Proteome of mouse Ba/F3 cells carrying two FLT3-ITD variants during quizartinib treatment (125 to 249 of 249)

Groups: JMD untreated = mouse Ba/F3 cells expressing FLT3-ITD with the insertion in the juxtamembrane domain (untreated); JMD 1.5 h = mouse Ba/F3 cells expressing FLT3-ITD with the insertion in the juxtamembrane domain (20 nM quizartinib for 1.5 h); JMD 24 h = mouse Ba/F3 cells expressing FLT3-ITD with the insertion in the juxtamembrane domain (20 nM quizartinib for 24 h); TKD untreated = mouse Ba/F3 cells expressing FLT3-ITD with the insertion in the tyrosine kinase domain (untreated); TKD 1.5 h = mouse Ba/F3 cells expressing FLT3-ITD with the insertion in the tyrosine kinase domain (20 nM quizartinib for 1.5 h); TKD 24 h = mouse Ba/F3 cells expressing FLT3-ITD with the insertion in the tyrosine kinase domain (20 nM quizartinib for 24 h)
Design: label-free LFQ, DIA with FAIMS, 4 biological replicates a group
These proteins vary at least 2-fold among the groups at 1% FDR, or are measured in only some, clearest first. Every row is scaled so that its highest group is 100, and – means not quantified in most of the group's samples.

Multiple inositol polyphosphate phosphatase 1 (Minpp1): JMD untreated = 100, JMD 1.5 h = 82, JMD 24 h = 40, TKD untreated = 94, TKD 1.5 h = 80, TKD 24 h = 66; Nicastrin (Ncstn): JMD untreated = 49, JMD 1.5 h = 54, JMD 24 h = 98, TKD untreated = 55, TKD 1.5 h = 66, TKD 24 h = 100; FMR1-interacting protein NUFIP2 (Nufip2): JMD untreated = 100, JMD 1.5 h = 70, JMD 24 h = 38, TKD untreated = 69, TKD 1.5 h = 58, TKD 24 h = 43; Ribosomal protein eL22-like 1 (Rpl22l1): JMD untreated = 91, JMD 1.5 h = 91, JMD 24 h = 49, TKD untreated = 100, TKD 1.5 h = –, TKD 24 h = 37; Docking protein 3 (Dok3): JMD untreated = 43, JMD 1.5 h = 55, JMD 24 h = 84, TKD untreated = 47, TKD 1.5 h = 62, TKD 24 h = 100; Neutral alpha-glucosidase C (Ganc): JMD untreated = 35, JMD 1.5 h = 50, JMD 24 h = 100, TKD untreated = 37, TKD 1.5 h = 55, TKD 24 h = 75; Beta-galactosidase (Glb1): JMD untreated = 42, JMD 1.5 h = 54, JMD 24 h = 82, TKD untreated = 63, TKD 1.5 h = 71, TKD 24 h = 100; Runt-related transcription factor 1 (Runx1): JMD untreated = 33, JMD 1.5 h = 42, JMD 24 h = 94, TKD untreated = 52, TKD 1.5 h = 66, TKD 24 h = 100; von Willebrand factor A domain-containing protein 5A (Vwa5a): JMD untreated = 55, JMD 1.5 h = 70, JMD 24 h = 100, TKD untreated = 49, TKD 1.5 h = 67, TKD 24 h = 94.
55 kDa erythrocyte membrane protein (Mpp1): JMD untreated = 51, JMD 1.5 h = 53, JMD 24 h = 100, TKD untreated = 44, TKD 1.5 h = 59, TKD 24 h = 86; RAS guanyl-releasing protein 2 (Rasgrp2): JMD untreated = 43, JMD 1.5 h = 52, JMD 24 h = 48, TKD untreated = 76, TKD 1.5 h = 100, TKD 24 h = 88; Protein CREG1 (Creg1): JMD untreated = 45, JMD 1.5 h = 52, JMD 24 h = 100, TKD untreated = 54, TKD 1.5 h = 60, TKD 24 h = 99; Carbohydrate sulfotransferase 12 (Chst12): JMD untreated = 30, JMD 1.5 h = 36, JMD 24 h = 71, TKD untreated = 61, TKD 1.5 h = 69, TKD 24 h = 100; Transcriptional repressor NF-X1 (Nfx1): JMD untreated = 100, JMD 1.5 h = 75, JMD 24 h = 46, TKD untreated = 97, TKD 1.5 h = 67, TKD 24 h = 42; Acyl-coenzyme A thioesterase 11 (Acot11): JMD untreated = 47, JMD 1.5 h = 62, JMD 24 h = 82, TKD untreated = 57, TKD 1.5 h = 70, TKD 24 h = 100; G-rich sequence factor 1 (Grsf1): JMD untreated = 100, JMD 1.5 h = 81, JMD 24 h = 59, TKD untreated = 88, TKD 1.5 h = 77, TKD 24 h = 49; Liprin-beta-1 (Ppfibp1): JMD untreated = 100, JMD 1.5 h = 73, JMD 24 h = 53, TKD untreated = 77, TKD 1.5 h = 61, TKD 24 h = 46; Suppressor APC domain-containing protein 2 (Sapcd2): JMD untreated = 100, JMD 1.5 h = 100, JMD 24 h = 41, TKD untreated = 98, TKD 1.5 h = 85, TKD 24 h = 56.
Alpha-mannosidase 2x (Man2a2): JMD untreated = 89, JMD 1.5 h = 100, JMD 24 h = 55, TKD untreated = 78, TKD 1.5 h = 65, TKD 24 h = 44; Thioredoxin-interacting protein (Txnip): JMD untreated = 38, JMD 1.5 h = 100, JMD 24 h = 47, TKD untreated = 38, TKD 1.5 h = 92, TKD 24 h = 57; Retinoblastoma-like protein 1 (Rbl1): JMD untreated = 100, JMD 1.5 h = 73, JMD 24 h = 36, TKD untreated = 100, TKD 1.5 h = 85, TKD 24 h = 46; Ankyrin repeat domain-containing protein 17 (Ankrd17): JMD untreated = 93, JMD 1.5 h = 88, JMD 24 h = 47, TKD untreated = 100, TKD 1.5 h = 84, TKD 24 h = 57; RNA-binding protein NOB1 (Nob1): JMD untreated = 100, JMD 1.5 h = 78, JMD 24 h = 50, TKD untreated = 96, TKD 1.5 h = 84, TKD 24 h = 57; Integrin beta-7 (Itgb7): JMD untreated = –, JMD 1.5 h = 38, JMD 24 h = 70, TKD untreated = 33, TKD 1.5 h = 46, TKD 24 h = 100; Serine dehydratase-like (Sdsl): JMD untreated = 57, JMD 1.5 h = 80, JMD 24 h = 100, TKD untreated = 45, TKD 1.5 h = 62, TKD 24 h = 100; Kinetochore protein Nuf2 (Nuf2): JMD untreated = 100, JMD 1.5 h = 81, JMD 24 h = 42, TKD untreated = 80, TKD 1.5 h = 90, TKD 24 h = 52; Histone-lysine N-methyltransferase EZH2 (Ezh2): JMD untreated = 100, JMD 1.5 h = 83, JMD 24 h = 36, TKD untreated = 100, TKD 1.5 h = 79, TKD 24 h = 37.
TGF-beta-activated kinase 1 and MAP3K7-binding protein 2 (Tab2): JMD untreated = 100, JMD 1.5 h = 86, JMD 24 h = 65, TKD untreated = 82, TKD 1.5 h = 80, TKD 24 h = 40; EH domain-containing protein 2 (Ehd2): JMD untreated = 85, JMD 1.5 h = 63, JMD 24 h = 41, TKD untreated = 100, TKD 1.5 h = 86, TKD 24 h = 43; 6-pyruvoyl tetrahydrobiopterin synthase (Pts): JMD untreated = 44, JMD 1.5 h = 50, JMD 24 h = 73, TKD untreated = 56, TKD 1.5 h = 71, TKD 24 h = 100; Perilipin-3 (Plin3): JMD untreated = 47, JMD 1.5 h = 61, JMD 24 h = 98, TKD untreated = 59, TKD 1.5 h = 69, TKD 24 h = 100; Probable ATP-dependent RNA helicase DDX49 (Ddx49): JMD untreated = 100, JMD 1.5 h = 72, JMD 24 h = 46, TKD untreated = 99, TKD 1.5 h = 86, TKD 24 h = 51; D-glutamate cyclase, mitochondrial (Dglucy): JMD untreated = 56, JMD 1.5 h = 76, JMD 24 h = 100, TKD untreated = 43, TKD 1.5 h = 59, TKD 24 h = 69; Mitotic checkpoint serine/threonine-protein kinase BUB1 beta (Bub1b): JMD untreated = 82, JMD 1.5 h = 100, JMD 24 h = –, TKD untreated = 92, TKD 1.5 h = 84, TKD 24 h = 42; E3 ubiquitin-protein ligase UBR2 (Ubr2): JMD untreated = 100, JMD 1.5 h = 91, JMD 24 h = 33, TKD untreated = 82, TKD 1.5 h = 89, TKD 24 h = 44; Mucin-13 (Muc13): JMD untreated = 43, JMD 1.5 h = 64, JMD 24 h = 100, TKD untreated = 50, TKD 1.5 h = 62, TKD 24 h = 96.
Protein enabled homolog (Enah): JMD untreated = 100, JMD 1.5 h = 87, JMD 24 h = 50, TKD untreated = 74, TKD 1.5 h = 58, TKD 24 h = 40; F-box only protein 38 (Fbxo38): JMD untreated = 100, JMD 1.5 h = 83, JMD 24 h = 64, TKD untreated = 94, TKD 1.5 h = 82, TKD 24 h = 44; Y-box-binding protein 3 (Ybx3): JMD untreated = 84, JMD 1.5 h = 65, JMD 24 h = 45, TKD untreated = 100, TKD 1.5 h = 78, TKD 24 h = 46; Autophagy-related protein 2 homolog B (Atg2b): JMD untreated = 100, JMD 1.5 h = 98, JMD 24 h = 41, TKD untreated = 91, TKD 1.5 h = 99, TKD 24 h = 41; Interleukin-3 receptor class 2 subunit beta (Csf2rb2): JMD untreated = 46, JMD 1.5 h = 63, JMD 24 h = 100, TKD untreated = 47, TKD 1.5 h = 54, TKD 24 h = 91; Sodium bicarbonate cotransporter 3 (Slc4a7): JMD untreated = 88, JMD 1.5 h = 88, JMD 24 h = 62, TKD untreated = 100, TKD 1.5 h = 80, TKD 24 h = 41; Acyl-coenzyme A thioesterase 13 (Acot13): JMD untreated = 45, JMD 1.5 h = 61, JMD 24 h = 100, TKD untreated = 38, TKD 1.5 h = 59, TKD 24 h = 67; Nucleosome assembly protein 1-like 1 (Nap1l1): JMD untreated = 89, JMD 1.5 h = 73, JMD 24 h = 48, TKD untreated = 100, TKD 1.5 h = 77, TKD 24 h = 64; Sterol O-acyltransferase 1 (Soat1): JMD untreated = 58, JMD 1.5 h = 57, JMD 24 h = 42, TKD untreated = 97, TKD 1.5 h = 100, TKD 24 h = 74.
Ras GTPase-activating protein-binding protein 2 (G3bp2): JMD untreated = 95, JMD 1.5 h = 69, JMD 24 h = 45, TKD untreated = 96, TKD 1.5 h = 100, TKD 24 h = 51; F-box only protein 21 (Fbxo21): JMD untreated = 100, JMD 1.5 h = 81, JMD 24 h = 42, TKD untreated = 86, TKD 1.5 h = 83, TKD 24 h = 45; Hyaluronan mediated motility receptor (Hmmr): JMD untreated = 88, JMD 1.5 h = 100, JMD 24 h = –, TKD untreated = 81, TKD 1.5 h = 89, TKD 24 h = 36; Squalene monooxygenase (Sqle): JMD untreated = 70, JMD 1.5 h = 100, JMD 24 h = –, TKD untreated = 70, TKD 1.5 h = 86, TKD 24 h = 48; Transient receptor potential cation channel subfamily V member 2 (Trpv2): JMD untreated = 73, JMD 1.5 h = 75, JMD 24 h = 100, TKD untreated = 56, TKD 1.5 h = 47, TKD 24 h = 68; Glutathione S-transferase A4 (Gsta4): JMD untreated = 39, JMD 1.5 h = 70, JMD 24 h = 60, TKD untreated = 87, TKD 1.5 h = 100, TKD 24 h = 93; RAS protein activator like-3 (Rasal3): JMD untreated = 100, JMD 1.5 h = 81, JMD 24 h = 43, TKD untreated = 84, TKD 1.5 h = 87, TKD 24 h = 50; Synaptosomal-associated protein 47 (Snap47): JMD untreated = 79, JMD 1.5 h = 86, JMD 24 h = 46, TKD untreated = 89, TKD 1.5 h = 100, TKD 24 h = 52; Adenylate kinase isoenzyme 6 (Ak6): JMD untreated = 100, JMD 1.5 h = 70, JMD 24 h = 40, TKD untreated = 95, TKD 1.5 h = 75, TKD 24 h = –.
Cystatin domain containing 4 (Cstdc4): JMD untreated = 42, JMD 1.5 h = 37, JMD 24 h = 34, TKD untreated = 100, TKD 1.5 h = 94, TKD 24 h = 64; Small kinetochore-associated protein (Knstrn): JMD untreated = 100, JMD 1.5 h = 95, JMD 24 h = 38, TKD untreated = 73, TKD 1.5 h = 86, TKD 24 h = 45; Choline/ethanolamine kinase (Chkb): JMD untreated = 58, JMD 1.5 h = 56, JMD 24 h = 89, TKD untreated = 49, TKD 1.5 h = 60, TKD 24 h = 100; Pyridine nucleotide-disulfide oxidoreductase domain-containing protein 2 (Pyroxd2): JMD untreated = 46, JMD 1.5 h = 62, JMD 24 h = 100, TKD untreated = 58, TKD 1.5 h = 52, TKD 24 h = 99; Mitochondrial peptide methionine sulfoxide reductase (Msra): JMD untreated = 55, JMD 1.5 h = 48, JMD 24 h = 83, TKD untreated = 61, TKD 1.5 h = 67, TKD 24 h = 100; Scinderin (Scin): JMD untreated = 48, JMD 1.5 h = 67, JMD 24 h = 97, TKD untreated = 59, TKD 1.5 h = 72, TKD 24 h = 100; Lysosome-associated membrane glycoprotein 2 (Lamp2): JMD untreated = 46, JMD 1.5 h = 50, JMD 24 h = 88, TKD untreated = 68, TKD 1.5 h = 74, TKD 24 h = 100; Interferon regulatory factor 2-binding protein 2 (Irf2bp2): JMD untreated = 85, JMD 1.5 h = 74, JMD 24 h = 51, TKD untreated = 100, TKD 1.5 h = 90, TKD 24 h = 47; Acid ceramidase (Asah1): JMD untreated = 50, JMD 1.5 h = 59, JMD 24 h = 100, TKD untreated = 50, TKD 1.5 h = 70, TKD 24 h = 85.
cGMP-inhibited 3',5'-cyclic phosphodiesterase 3B (Pde3b): JMD untreated = 52, JMD 1.5 h = 65, JMD 24 h = 100, TKD untreated = 48, TKD 1.5 h = 61, TKD 24 h = 90; 5'-3' exonuclease PLD3 (Pld3): JMD untreated = 38, JMD 1.5 h = 55, JMD 24 h = 91, TKD untreated = 40, TKD 1.5 h = 82, TKD 24 h = 100; Methylglutaconyl-CoA hydratase, mitochondrial (Auh): JMD untreated = 47, JMD 1.5 h = 59, JMD 24 h = 100, TKD untreated = 50, TKD 1.5 h = 63, TKD 24 h = 92; Lysosome membrane protein 2 (Scarb2): JMD untreated = –, JMD 1.5 h = 45, JMD 24 h = –, TKD untreated = 83, TKD 1.5 h = 63, TKD 24 h = 100; Cystatin-C (Cst3): JMD untreated = 47, JMD 1.5 h = 63, JMD 24 h = 77, TKD untreated = 51, TKD 1.5 h = 71, TKD 24 h = 100; Translation initiation factor eIF2 assembly protein (Cdc123): JMD untreated = 97, JMD 1.5 h = 69, JMD 24 h = 44, TKD untreated = 100, TKD 1.5 h = 80, TKD 24 h = 58; Histone deacetylase 8 (Hdac8): JMD untreated = 46, JMD 1.5 h = 64, JMD 24 h = 100, TKD untreated = 53, TKD 1.5 h = 61, TKD 24 h = 74; Ubiquinol-cytochrome-c reductase complex assembly factor 3 (Uqcc3): JMD untreated = 40, JMD 1.5 h = 51, JMD 24 h = 100, TKD untreated = 62, TKD 1.5 h = 64, TKD 24 h = 88; 2,4-dienoyl-CoA reductase [(3E)-enoyl-CoA-producing], mitochondrial (Decr1): JMD untreated = 52, JMD 1.5 h = 55, JMD 24 h = 100, TKD untreated = 49, TKD 1.5 h = 60, TKD 24 h = 81.
Interleukin-1 receptor-associated kinase 3 (Irak3): JMD untreated = 42, JMD 1.5 h = 55, JMD 24 h = 77, TKD untreated = 73, TKD 1.5 h = 82, TKD 24 h = 100; Protein bicaudal D homolog 2 (Bicd2): JMD untreated = 84, JMD 1.5 h = 87, JMD 24 h = 46, TKD untreated = 100, TKD 1.5 h = 76, TKD 24 h = 41; Arf-GAP with Rho-GAP domain, ANK repeat and PH domain-containing protein 3 (Arap3): JMD untreated = 43, JMD 1.5 h = 56, JMD 24 h = 71, TKD untreated = 72, TKD 1.5 h = 92, TKD 24 h = 100; Isobutyryl-CoA dehydrogenase, mitochondrial (Acad8): JMD untreated = 45, JMD 1.5 h = 51, JMD 24 h = 88, TKD untreated = 59, TKD 1.5 h = 60, TKD 24 h = 100; Dol-P-Man:Man(5)GlcNAc(2)-PP-Dol alpha-1,3-mannosyltransferase (Alg3): JMD untreated = 97, JMD 1.5 h = 85, JMD 24 h = 100, TKD untreated = 87, TKD 1.5 h = 99, TKD 24 h = 40; H-2 class I histocompatibility antigen, D-37 alpha chain (H2-T23): JMD untreated = –, JMD 1.5 h = 43, JMD 24 h = 92, TKD untreated = –, TKD 1.5 h = 46, TKD 24 h = 100; NAD(P) transhydrogenase, mitochondrial (Nnt): JMD untreated = 50, JMD 1.5 h = 64, JMD 24 h = 100, TKD untreated = 52, TKD 1.5 h = 69, TKD 24 h = 83; Protein CIP2A (Cip2a): JMD untreated = 100, JMD 1.5 h = 81, JMD 24 h = 47, TKD untreated = 94, TKD 1.5 h = 82, TKD 24 h = 56; Solute carrier family 22 member 3 (Slc22a3): JMD untreated = 47, JMD 1.5 h = –, JMD 24 h = 52, TKD untreated = –, TKD 1.5 h = 73, TKD 24 h = 100.
2-hydroxyacyl-CoA lyase 1 (Hacl1): JMD untreated = 50, JMD 1.5 h = 72, JMD 24 h = 100, TKD untreated = 56, TKD 1.5 h = 75, TKD 24 h = 89; Propionyl-CoA carboxylase beta chain, mitochondrial (Pccb): JMD untreated = 50, JMD 1.5 h = 61, JMD 24 h = 100, TKD untreated = 51, TKD 1.5 h = 57, TKD 24 h = 70; Gamma-glutamyl hydrolase (Ggh): JMD untreated = 48, JMD 1.5 h = 46, JMD 24 h = 81, TKD untreated = 80, TKD 1.5 h = 76, TKD 24 h = 100; Pyrroline-5-carboxylate reductase 1, mitochondrial (Pycr1): JMD untreated = 68, JMD 1.5 h = 83, JMD 24 h = 100, TKD untreated = 48, TKD 1.5 h = 56, TKD 24 h = 57; TBC1 domain family member 2B (Tbc1d2b): JMD untreated = 50, JMD 1.5 h = 52, JMD 24 h = –, TKD untreated = 81, TKD 1.5 h = 100, TKD 24 h = 98; Pleckstrin (Plek): JMD untreated = 39, JMD 1.5 h = 46, JMD 24 h = 82, TKD untreated = 56, TKD 1.5 h = 73, TKD 24 h = 100; Kelch domain-containing protein 4 (Klhdc4): JMD untreated = 97, JMD 1.5 h = 81, JMD 24 h = 50, TKD untreated = 100, TKD 1.5 h = 79, TKD 24 h = 62; Eukaryotic translation initiation factor 4H (Eif4h): JMD untreated = 98, JMD 1.5 h = 83, JMD 24 h = 48, TKD untreated = 88, TKD 1.5 h = 100, TKD 24 h = 67; Coiled-coil domain-containing protein 137 (Ccdc137): JMD untreated = 100, JMD 1.5 h = 62, JMD 24 h = 46, TKD untreated = 85, TKD 1.5 h = 69, TKD 24 h = 45.
aldose reductase (Akr1b10): JMD untreated = 50, JMD 1.5 h = 80, JMD 24 h = 100, TKD untreated = 61, TKD 1.5 h = 74, TKD 24 h = 84; Receptor-type tyrosine-protein phosphatase eta (Ptprj): JMD untreated = 46, JMD 1.5 h = 52, JMD 24 h = 83, TKD untreated = 53, TKD 1.5 h = 63, TKD 24 h = 100; Protein PRRC2B (Prrc2b): JMD untreated = 89, JMD 1.5 h = 84, JMD 24 h = 50, TKD untreated = 92, TKD 1.5 h = 100, TKD 24 h = 53; Glutathione hydrolase 7 (Ggt7): JMD untreated = 84, JMD 1.5 h = 97, JMD 24 h = 100, TKD untreated = 50, TKD 1.5 h = 58, TKD 24 h = 64; Tax1-binding protein 1 homolog (Tax1bp1): JMD untreated = 78, JMD 1.5 h = 60, JMD 24 h = 45, TKD untreated = 100, TKD 1.5 h = 73, TKD 24 h = 65; Nuclear migration protein nudC (Nudc): JMD untreated = 100, JMD 1.5 h = 88, JMD 24 h = 50, TKD untreated = 79, TKD 1.5 h = 85, TKD 24 h = 53; Palmitoyl-protein thioesterase 1 (Ppt1): JMD untreated = 42, JMD 1.5 h = 47, JMD 24 h = 79, TKD untreated = 45, TKD 1.5 h = 55, TKD 24 h = 100; Adenylyltransferase and sulfurtransferase MOCS3 (Mocs3): JMD untreated = 72, JMD 1.5 h = 65, JMD 24 h = 46, TKD untreated = 100, TKD 1.5 h = 89, TKD 24 h = 71; Alpha-L-iduronidase (Idua): JMD untreated = 43, JMD 1.5 h = 54, JMD 24 h = 87, TKD untreated = 60, TKD 1.5 h = 75, TKD 24 h = 100.
N-acetyl-D-glucosamine kinase (Nagk): JMD untreated = 49, JMD 1.5 h = 46, JMD 24 h = 100, TKD untreated = 51, TKD 1.5 h = 64, TKD 24 h = 95; Dual specificity protein kinase TTK (Ttk): JMD untreated = 86, JMD 1.5 h = 100, JMD 24 h = –, TKD untreated = 91, TKD 1.5 h = 87, TKD 24 h = 44; Epimerase family protein SDR39U1 (Sdr39u1): JMD untreated = 52, JMD 1.5 h = 70, JMD 24 h = 100, TKD untreated = 43, TKD 1.5 h = 55, TKD 24 h = 78; Choline transporter-like protein 2 (Slc44a2): JMD untreated = 53, JMD 1.5 h = 77, JMD 24 h = 100, TKD untreated = 47, TKD 1.5 h = 49, TKD 24 h = 94; Histone H1.0 (H1-0): JMD untreated = 48, JMD 1.5 h = 66, JMD 24 h = 100, TKD untreated = 56, TKD 1.5 h = 67, TKD 24 h = 84; Choline-phosphate cytidylyltransferase A (Pcyt1a): JMD untreated = 48, JMD 1.5 h = 53, JMD 24 h = 100, TKD untreated = 50, TKD 1.5 h = 56, TKD 24 h = 96; Long-chain fatty acid transport protein 4 (Slc27a4): JMD untreated = 53, JMD 1.5 h = 49, JMD 24 h = 83, TKD untreated = 73, TKD 1.5 h = 61, TKD 24 h = 100; Kinesin-like protein KIF20A (Kif20a): JMD untreated = 100, JMD 1.5 h = 94, JMD 24 h = 55, TKD untreated = 79, TKD 1.5 h = 81, TKD 24 h = 45; Disks large-associated protein 5 (Dlgap5): JMD untreated = 82, JMD 1.5 h = 99, JMD 24 h = –, TKD untreated = 87, TKD 1.5 h = 100, TKD 24 h = 49.
Bcl-2-like protein 11 (Bcl2l11): JMD untreated = –, JMD 1.5 h = 48, JMD 24 h = 83, TKD untreated = –, TKD 1.5 h = –, TKD 24 h = 100; Acyl-CoA-binding domain-containing protein 6 (Acbd6): JMD untreated = 97, JMD 1.5 h = 74, JMD 24 h = –, TKD untreated = 100, TKD 1.5 h = 99, TKD 24 h = 44; Thymidylate synthase (Tyms): JMD untreated = 93, JMD 1.5 h = 82, JMD 24 h = 50, TKD untreated = 100, TKD 1.5 h = 85, TKD 24 h = 85; Acyl-CoA (8-3)-desaturase (Fads1): JMD untreated = 79, JMD 1.5 h = 100, JMD 24 h = 51, TKD untreated = 74, TKD 1.5 h = 88, TKD 24 h = 48; Protein CBFA2T3 (Cbfa2t3): JMD untreated = 77, JMD 1.5 h = 84, JMD 24 h = 57, TKD untreated = 88, TKD 1.5 h = 100, TKD 24 h = 49; Kinesin-like protein KIF2C (Kif2c): JMD untreated = 96, JMD 1.5 h = 92, JMD 24 h = 46, TKD untreated = 100, TKD 1.5 h = 77, TKD 24 h = 55; Angiopoietin-1 (Angpt1): JMD untreated = 83, JMD 1.5 h = 100, JMD 24 h = 73, TKD untreated = 71, TKD 1.5 h = 92, TKD 24 h = 45; Nucleolar and spindle-associated protein 1 (Nusap1): JMD untreated = 96, JMD 1.5 h = 92, JMD 24 h = 52, TKD untreated = 73, TKD 1.5 h = 100, TKD 24 h = 47; Thiamine transporter 1 (Slc19a2): JMD untreated = 100, JMD 1.5 h = –, JMD 24 h = 57, TKD untreated = 66, TKD 1.5 h = 76, TKD 24 h = 48.
N-acetylglucosamine-6-sulfatase (Gns): JMD untreated = 52, JMD 1.5 h = 56, JMD 24 h = 100, TKD untreated = 53, TKD 1.5 h = 50, TKD 24 h = 64; YTH domain-containing family protein 2 (Ythdf2): JMD untreated = 100, JMD 1.5 h = 80, JMD 24 h = 49, TKD untreated = 97, TKD 1.5 h = 77, TKD 24 h = 70; CMP-N-acetylneuraminate-beta-galactosamide-alpha-2,3-sialyltransferase 2 (St3gal2): JMD untreated = 100, JMD 1.5 h = 96, JMD 24 h = 49, TKD untreated = 69, TKD 1.5 h = 58, TKD 24 h = –; FYVE, RhoGEF and PH domain-containing protein 3 (Fgd3): JMD untreated = 48, JMD 1.5 h = 60, JMD 24 h = 96, TKD untreated = 78, TKD 1.5 h = 71, TKD 24 h = 100; Cystatin A family member 3 (Csta3): JMD untreated = 49, JMD 1.5 h = –, JMD 24 h = –, TKD untreated = 100, TKD 1.5 h = 57, TKD 24 h = –; Kinesin-like protein KIF23 (Kif23): JMD untreated = 93, JMD 1.5 h = 100, JMD 24 h = 50, TKD untreated = 73, TKD 1.5 h = 74, TKD 24 h = 54; Heme oxygenase 1 (Hmox1): JMD untreated = 100, JMD 1.5 h = 89, JMD 24 h = 64, TKD untreated = 76, TKD 1.5 h = 81, TKD 24 h = 49; Lipoyl synthase, mitochondrial (Lias): JMD untreated = 100, JMD 1.5 h = 81, JMD 24 h = 64, TKD untreated = 91, TKD 1.5 h = 74, TKD 24 h = 50.